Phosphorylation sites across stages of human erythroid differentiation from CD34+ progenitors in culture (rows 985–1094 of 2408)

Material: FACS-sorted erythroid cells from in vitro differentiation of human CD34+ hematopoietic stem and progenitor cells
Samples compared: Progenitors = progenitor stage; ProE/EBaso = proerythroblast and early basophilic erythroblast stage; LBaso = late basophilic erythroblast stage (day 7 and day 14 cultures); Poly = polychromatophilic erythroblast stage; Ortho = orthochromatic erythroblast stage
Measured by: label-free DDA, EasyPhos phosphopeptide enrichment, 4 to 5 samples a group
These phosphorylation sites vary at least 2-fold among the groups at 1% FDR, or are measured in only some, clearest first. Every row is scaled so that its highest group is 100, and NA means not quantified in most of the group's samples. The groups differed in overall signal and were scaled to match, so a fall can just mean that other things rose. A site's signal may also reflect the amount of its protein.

| Gene | Site | Accession | Name | Progenitors | ProE/EBaso | LBaso | Poly | Ortho |
| --- | --- | --- | --- | --- | --- | --- | --- | --- |
| KIF23 | S867 | Q02241 | Kinesin-like protein KIF23 | 30 | 48 | 72 | 96 | 100 |
| FBXW5 | S284 | Q969U6 | F-box/WD repeat-containing protein 5 | 100 | 67 | 47 | 27 | NA |
| TMEM245 | S327 | Q9H330 | Transmembrane protein 245 | 18 | 35 | 40 | NA | 100 |
| DOCK10 | T196 | Q96BY6 | Dedicator of cytokinesis protein 10 | 100 | 9 | NA | NA | NA |
| CDC42EP4 | S118 | Q9H3Q1 | Cdc42 effector protein 4 | 25 | 54 | 52 | 71 | 100 |
| FXR1 | S409 | P51114 | RNA-binding protein FXR1 | 100 | 98 | 67 | 37 | 22 |
| GPATCH8 | T1115 | Q9UKJ3 | G patch domain-containing protein 8 | 14 | 46 | 75 | 100 | NA |
| RACGAP1 | S206 | Q9H0H5 | Rac GTPase-activating protein 1 | NA | NA | 21 | 66 | 100 |
| TOP2B | S1424 | Q02880 | DNA topoisomerase 2-beta | 100 | 56 | 65 | 46 | 12 |
| HNRNPC | S138 | P07910 | Heterogeneous nuclear ribonucleoproteins C1/C2 | 100 | 54 | 26 | 23 | 23 |
| SELPLG | T393 | Q14242 | P-selectin glycoprotein ligand 1 | 100 | 79 | 50 | 20 | 44 |
| BRD4 | S470 | O60885 | Bromodomain-containing protein 4 | 24 | 21 | 29 | 50 | 100 |
| SZRD1 | S107 | Q7Z422 | SUZ RNA-binding domain-containing | 28 | 31 | 48 | 42 | 100 |
| BDP1 | S2227 | A6H8Y1 | Transcription factor TFIIIB component B'' homolog | 32 | 28 | 41 | 77 | 100 |
| RBM34 | S28 | P42696 | RNA-binding protein 34 | 100 | 82 | 84 | 48 | 21 |
| AP2A1 | S655 | O95782 | AP-2 complex subunit alpha-1 | 12 | 18 | 36 | 40 | 100 |
| SURF6 | S138 | O75683 | Surfeit locus protein 6 | 100 | 94 | 100 | 50 | 32 |
| NFYA | S326 | P23511 | Nuclear transcription factor Y subunit alpha | 29 | 33 | 44 | 68 | 100 |
| WDR62 | S1228 | O43379 | WD repeat-containing protein 62 | 24 | 34 | 51 | 66 | 100 |
| CARHSP1 | S41 | Q9Y2V2 | Calcium-regulated heat-stable protein 1 | 30 | 34 | 36 | 60 | 100 |
| PSD4 | S1020 | Q8NDX1 | PH and SEC7 domain-containing protein 4 | 100 | 87 | 50 | 31 | 19 |
| TMPO | S351 | P42166 | Lamina-associated polypeptide 2, isoform alpha | 25 | 29 | 65 | 100 | 49 |
| FAM117A | S193 | Q9C073 | Protein FAM117A | 29 | 26 | 34 | 67 | 100 |
| BIN2 | S280 | Q9UBW5 | Bridging integrator 2 | 100 | 19 | NA | 20 | NA |
| NIBAN1 | S602 | Q9BZQ8 | Protein Niban 1 | 100 | 38 | 16 | 57 | 92 |
| CENPT | S343 | Q96BT3 | Centromere protein T | 30 | 39 | 68 | 100 | 67 |
| MKI67 | T2085 | P46013 | Proliferation marker protein Ki-67 | 25 | 40 | 70 | 100 | 24 |
| PRKCQ | S695 | Q04759 | Protein kinase C theta type | 100 | 63 | 47 | 33 | 30 |
| ARHGEF12 | S190 | Q9NZN5 | Rho guanine nucleotide exchange factor 12 | NA | 16 | 29 | 36 | 100 |
| POLR1G | S359 | O15446 | DNA-directed RNA polymerase I subunit RPA34 | 100 | 99 | 87 | 53 | 32 |
| CYBRD1 | S248 | Q53TN4 | Plasma membrane ascorbate-dependent reductase CYBRD1 | 18 | 38 | 52 | 74 | 100 |
| ABCC1 | S930 | P33527 | Multidrug resistance-associated protein 1 | 100 | 48 | 33 | 21 | 17 |
| ARHGAP5 | S1173 | Q13017 | Rho GTPase-activating protein 5 | 100 | 73 | 53 | 34 | 28 |
| MKI67 | S2105 | P46013 | Proliferation marker protein Ki-67 | 29 | 28 | 33 | 75 | 100 |
| DDX20 | S672 | Q9UHI6 | Probable ATP-dependent RNA helicase DDX20 | 95 | 100 | 64 | 56 | 17 |
| STMN1 | S63 | P16949 | Stathmin | 85 | 83 | 87 | 100 | 27 |
| PLEC | S4389 | Q15149 | Plectin | 100 | 29 | 19 | NA | NA |
| MAP1A | S612 | P78559 | Microtubule-associated protein 1A | 100 | 27 | 34 | NA | 20 |
| KPNA2 | S62 | P52292 | Importin subunit alpha-1 | 81 | 95 | 100 | 72 | 25 |
| CENPC | S773 | Q03188 | Centromere protein C | 19 | 32 | 48 | 100 | 43 |
| ACIN1 | S365 | Q9UKV3 | Apoptotic chromatin condensation inducer in the nucleus | 30 | 28 | 36 | 41 | 100 |
| SUMO2/SUMO4/SUMO3 | S28 | P61956 | Small ubiquitin-related modifier 2 | 31 | 30 | 28 | 33 | 100 |
| TP53BP1 | S1094 | Q12888 | TP53-binding protein 1 | 100 | 78 | 62 | 41 | 28 |
| PBRM1 | S636 | Q86U86 | Protein polybromo-1 | 32 | 36 | 63 | 100 | 42 |
| MYO18A | S164 | A0A0D9SFK2 | Unconventional myosin-XVIIIa | NA | 12 | 35 | 52 | 100 |
| CENPC | S225 | Q03188 | Centromere protein C | 20 | 23 | 46 | 57 | 100 |
| PHF2 | S655 | O75151 | Lysine-specific demethylase PHF2 | 41 | 13 | 61 | 78 | 100 |
| NUCKS1 | S221 | Q9H1E3 | Nuclear ubiquitous casein and cyclin-dependent kinase substrate 1 | 36 | 31 | 38 | 55 | 100 |
| TP53BP1 | S552 | Q12888 | TP53-binding protein 1 | 100 | 62 | 36 | 30 | 30 |
| STRIP2 | S318 | Q9ULQ0 | Striatin-interacting protein 2 | 21 | 36 | 48 | 51 | 100 |
| ANKLE1 | S305 | Q8NAG6 | Ankyrin repeat and LEM domain-containing protein 1 | 26 | 32 | 53 | 73 | 100 |
| SPECC1 | S134 | Q5M775 | Cytospin-B | 16 | 23 | 40 | 73 | 100 |
| PHACTR2 | S522 | O75167 | Phosphatase and actin regulator 2 | 100 | 63 | 50 | 23 | 18 |
| UTP14A | S405 | Q9BVJ6 | U3 small nucleolar RNA-associated protein 14 homolog A | 90 | 100 | 59 | 48 | 22 |
| CHTF18 | S73 | Q8WVB6 | Chromosome transmission fidelity protein 18 homolog | 38 | 62 | 59 | 100 | 13 |
| EPN1 | T464 | Q9Y6I3 | Epsin-1 | NA | 20 | 25 | 64 | 100 |
| SLBP | S23 | Q14493 | Histone RNA hairpin-binding protein | 70 | 90 | 100 | 99 | 20 |
| FAM133B | S194 and/or S196 | Q5BKY9 | Protein FAM133B | NA | 13 | NA | 51 | 100 |
| MKI67 | S579 | P46013 | Proliferation marker protein Ki-67 | 26 | 38 | 61 | 100 | 29 |
| RPTOR | S863 | Q8N122 | Regulatory-associated protein of mTOR | 31 | 43 | 52 | 68 | 100 |
| CENPC | S311 | Q03188 | Centromere protein C | 23 | 46 | 59 | 100 | 69 |
| KIAA0232 | S156 | Q92628 | Uncharacterized protein KIAA0232 | NA | 13 | 16 | 30 | 100 |
| MKI67 | S2528 | P46013 | Proliferation marker protein Ki-67 | 31 | 39 | 60 | 77 | 100 |
| ANK1 | S429 | P16157 | Ankyrin-1 | 19 | 33 | 37 | 58 | 100 |
| ADD2 | T5 | P35612 | Beta-adducin | NA | NA | NA | 14 | 100 |
| TRIP12 | S312 | Q14669 | E3 ubiquitin-protein ligase TRIP12 | 35 | 34 | 42 | 49 | 100 |
| SRRM2 | S424 | Q9UQ35 | Serine/arginine repetitive matrix protein 2 | 95 | 100 | 82 | 63 | 27 |
| MICALL1 | S484 and/or S486 | Q8N3F8 | MICAL-like protein 1 | 68 | 100 | 73 | 69 | 20 |
| HDAC7 | S181 | Q8WUI4 | Histone deacetylase 7 | 100 | 85 | 54 | 23 | NA |
| ANK1 | S1312 | P16157 | Ankyrin-1 | NA | NA | 12 | NA | 100 |
| RPS3 | T221 | P23396 | Small ribosomal subunit protein uS3 | 35 | 33 | 42 | 47 | 100 |
| NUMA1 | T2055 | Q14980 | Nuclear mitotic apparatus protein 1 | 18 | 34 | 59 | 100 | NA |
| CENPF | S3054 | P49454 | Centromere protein F | 18 | 30 | 43 | 100 | 32 |
| SP2 | S235 | Q02086 | Transcription factor Sp2 | 17 | 17 | 30 | 38 | 100 |
| EP300 | S1726 | Q09472 | Histone acetyltransferase p300 | 23 | 28 | 34 | 49 | 100 |
| ZNF768 | S160 | Q9H5H4 | Zinc finger protein 768 | 100 | 68 | 58 | 43 | 27 |
| SRSF7 | S194 | Q16629 | Serine/arginine-rich splicing factor 7 | 14 | 16 | 16 | 41 | 100 |
| STAG2 | S1058 | Q8N3U4 | Cohesin subunit SA-2 | 21 | 29 | 40 | 98 | 100 |
| EPB42 | S690 | P16452 | Protein 4.2 | NA | NA | NA | 18 | 100 |
| ARHGEF12 | S22 | Q9NZN5 | Rho guanine nucleotide exchange factor 12 | 42 | 20 | 23 | 39 | 100 |
| KIF20A | S825 | O95235 | Kinesin-like protein KIF20A | 25 | 51 | 77 | 100 | NA |
| BRCA1 | S1191 | P38398 | Breast cancer type 1 susceptibility protein | 80 | 99 | 100 | 14 | 20 |
| RILPL2 | S107 | Q969X0 | RILP-like protein 2 | 100 | 36 | 26 | NA | NA |
| IKZF5 | S200 | Q9H5V7 | Zinc finger protein Pegasus | 14 | NA | NA | 29 | 100 |
| CEP43 | S166 | O95684 | Centrosomal protein 43 | 43 | 80 | 81 | 100 | 17 |
| HNRNPM | S637 | P52272 | Heterogeneous nuclear ribonucleoprotein M | 68 | 27 | 23 | 30 | 100 |
| HEMGN | S187 | Q9BXL5 | Hemogen | NA | NA | 6 | 36 | 100 |
| BSDC1 | S92 | Q9NW68 | BSD domain-containing protein 1 | NA | NA | 14 | 25 | 100 |
| CENPF | S3083 | P49454 | Centromere protein F | 26 | 60 | 80 | 100 | 28 |
| IMMT | S103 | Q16891 | MICOS complex subunit MIC60 | NA | 18 | NA | 21 | 100 |
| RIF1 | S2263 | Q5UIP0 | Telomere-associated protein RIF1 | 28 | 69 | 100 | 99 | NA |
| STK39 | S370 | Q9UEW8 | STE20/SPS1-related proline-alanine-rich protein kinase | 100 | 32 | 27 | 16 | 13 |
| KIF4A | S815 | O95239 | Chromosome-associated kinesin KIF4A | 25 | 39 | 51 | 62 | 100 |
| MAP1A | S1326 | P78559 | Microtubule-associated protein 1A | 100 | 35 | NA | 21 | NA |
| PSD4 | S469 | Q8NDX1 | PH and SEC7 domain-containing protein 4 | 100 | 81 | 44 | 39 | 18 |
| NDC80 | S62 | O14777 | Kinetochore protein NDC80 homolog | 21 | 54 | 100 | NA | 51 |
| RB1 | S249 | P06400 | Retinoblastoma-associated protein | 35 | 53 | 92 | 100 | 36 |
| NCKAP5L | S477 | Q9HCH0 | Nck-associated protein 5-like | 100 | 23 | NA | NA | NA |
| GIT1 | S596 | Q9Y2X7 | ARF GTPase-activating protein GIT1 | 100 | 30 | 27 | 18 | NA |
| RIF1 | S1454 | Q5UIP0 | Telomere-associated protein RIF1 | 90 | 85 | 100 | 75 | 23 |
| SSH3 | S87 | Q8TE77 | Protein phosphatase Slingshot homolog 3 | 100 | 49 | 38 | 20 | NA |
| SRPK2 | S497 | P78362 | SRSF protein kinase 2 | 100 | 81 | 42 | 13 | 14 |
| STRN3 | S229 | Q13033 | Striatin-3 | 33 | 29 | 42 | 64 | 100 |
| ZCCHC8 | S658 | Q6NZY4 | Zinc finger CCHC domain-containing protein 8 | 30 | 39 | 51 | 84 | 100 |
| LARP1 | T526 | Q6PKG0 | La-related protein 1 | 32 | 27 | 43 | 44 | 100 |
| KIT | S959 | P10721 | Mast/stem cell growth factor receptor Kit | 93 | 100 | 46 | 12 | NA |
| KIF26A | S1231 | Q9ULI4 | Kinesin-like protein KIF26A | 21 | 33 | NA | 100 | NA |
| SORBS1 | S89 | Q9BX66 | Sorbin and SH3 domain-containing protein 1 | 13 | 19 | 28 | 61 | 100 |
| BAZ2A | S1184 | Q9UIF9 | Bromodomain adjacent to zinc finger domain protein 2A | 23 | 44 | 57 | 100 | NA |
| GMIP | S441 | Q9P107 | GEM-interacting protein | 100 | 18 | NA | NA | NA |